Title: Total left ventricle proteome of wild-type, Rbm20 P635L and Rbm20 R636Q knock-in mice

RBM20 is a muscle-specific splicing regulator whose targets include titin and other sarcomere and calcium-handling transcripts. Variants in its arginine/serine-rich region, modelled here by the homozygous mouse knock-ins P635L and R636Q (human P633L and R634Q), cause severe dilated cardiomyopathy through a gain of function. Left ventricles of adult mice, 14 to 17 weeks old, were lysed in the strong detergent SDS to capture the total proteome.

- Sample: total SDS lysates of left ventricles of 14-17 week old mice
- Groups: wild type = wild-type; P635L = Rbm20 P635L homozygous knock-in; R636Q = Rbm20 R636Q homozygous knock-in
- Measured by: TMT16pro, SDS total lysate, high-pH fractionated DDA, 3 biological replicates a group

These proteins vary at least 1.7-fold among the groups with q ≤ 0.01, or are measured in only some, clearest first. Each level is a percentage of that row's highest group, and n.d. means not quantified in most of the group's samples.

- Fhl2	wild type = 100, P635L = 17, R636Q = 17
- Casq1	wild type = 12, P635L = 78, R636Q = 100
- Ankrd1	wild type = 25, P635L = 100, R636Q = 83
- Eln	wild type = 100, P635L = 15, R636Q = 12
- Pm20d1	wild type = 100, P635L = 37, R636Q = 25
- Bdh1	wild type = 25, P635L = 100, R636Q = 94
- Ak4	wild type = 100, P635L = 41, R636Q = 33
- Arhgap10	wild type = 45, P635L = 88, R636Q = 100
- Nrap	wild type = 36, P635L = 95, R636Q = 100
- Plekhm2	wild type = 43, P635L = 100, R636Q = 94
- Cpb2	wild type = 32, P635L = 36, R636Q = 100
- Alox5	wild type = 100, P635L = 38, R636Q = 41
- Myh7	wild type = 100, P635L = 31, R636Q = 29
- Map1a	wild type = 43, P635L = 100, R636Q = 95
- Cnn3	wild type = 100, P635L = 35, R636Q = 38
- Col3a1	wild type = 100, P635L = 42, R636Q = 33
- Ucp3	wild type = 100, P635L = 47, R636Q = 50
- Loxl1	wild type = 100, P635L = 61, R636Q = 37
- Slmap	wild type = 45, P635L = 85, R636Q = 100
- Ogdhl	wild type = 100, P635L = 54, R636Q = 47
- Ppip5k2	wild type = 100, P635L = 43, R636Q = 46
- Atp5if1	wild type = 38, P635L = 100, R636Q = 66
- Vipas39	wild type = 100, P635L = 52, R636Q = 55
- Myom3	wild type = 40, P635L = 92, R636Q = 100
- Osgepl1	wild type = 100, P635L = 44, R636Q = 68
- Phkg1	wild type = 100, P635L = 54, R636Q = 50
- Magt1	wild type = 100, P635L = 42, R636Q = 42
- Map1lc3a	wild type = 45, P635L = 94, R636Q = 100
- Klhl40	wild type = 46, P635L = 100, R636Q = 96
- Fech	wild type = 100, P635L = 58, R636Q = 49
- Mtif3	wild type = 51, P635L = 100, R636Q = 96
- Gsta1	wild type = 54, P635L = 79, R636Q = 100
- Ilvbl	wild type = 53, P635L = 95, R636Q = 100
- Clic5	wild type = 53, P635L = 96, R636Q = 100
- Vwf	wild type = 100, P635L = 69, R636Q = 47
- Asns	wild type = 47, P635L = 80, R636Q = 100
- Mybpc2	wild type = 53, P635L = 100, R636Q = 97
- Ppm1k	wild type = 100, P635L = 65, R636Q = 55
- Pacsin3	wild type = 53, P635L = 94, R636Q = 100
- Npc1	wild type = 100, P635L = 53, R636Q = 55
- Plin5	wild type = 100, P635L = 51, R636Q = 59
- Dhrs13	wild type = 57, P635L = 88, R636Q = 100
- Inpp5a	wild type = 56, P635L = 94, R636Q = 100
- Dhrs7	wild type = 53, P635L = 85, R636Q = 100
- Hsdl2	wild type = 100, P635L = 50, R636Q = 49
- Aldh1l2	wild type = 50, P635L = 92, R636Q = 100
- Ahnak2	wild type = 50, P635L = 100, R636Q = 97
- Xirp1	wild type = 51, P635L = 97, R636Q = 100
- Flnc	wild type = 52, P635L = 90, R636Q = 100
- Cd81	wild type = 51, P635L = 93, R636Q = 100
- Wfs1	wild type = 57, P635L = 90, R636Q = 100
- Sqstm1	wild type = 55, P635L = 100, R636Q = 99
- Slc25a34	wild type = 100, P635L = 62, R636Q = 56
- Aldob	wild type = 100, P635L = 63, R636Q = 55
- Tnfaip8	wild type = 100, P635L = 58, R636Q = 55
- Sorbs2	wild type = 56, P635L = 100, R636Q = 99
- Rbm20	wild type = 57, P635L = 98, R636Q = 100
- Trim47	wild type = 55, P635L = 100, R636Q = 92
- Rtn4	wild type = 54, P635L = 85, R636Q = 100
- Acsm5	wild type = 100, P635L = 59, R636Q = 53
- Enah	wild type = 55, P635L = 100, R636Q = 98
- Hspb7	wild type = 55, P635L = 85, R636Q = 100
- Ddah1	wild type = 57, P635L = 100, R636Q = 88
- Aldh18a1	wild type = 52, P635L = 89, R636Q = 100
- Ghitm	wild type = 55, P635L = 100, R636Q = 92
- Calu	wild type = 53, P635L = 95, R636Q = 100
- Arsb	wild type = 55, P635L = 100, R636Q = 95
- Jph1	wild type = 100, P635L = 56, R636Q = 56
- Mycbp2	wild type = 100, P635L = 74, R636Q = 57
- Slc38a2	wild type = 57, P635L = 89, R636Q = 100

Fhl2 falls to under a fifth of wild-type level in both mutants, while the stress marker Ankrd1, the sarcomere-anchoring protein Nrap and calsequestrin-1 are higher in both. Elastin, collagen III and Loxl1 are higher in wild type, which could partly reflect how much vessel or valve tissue was included in each dissection.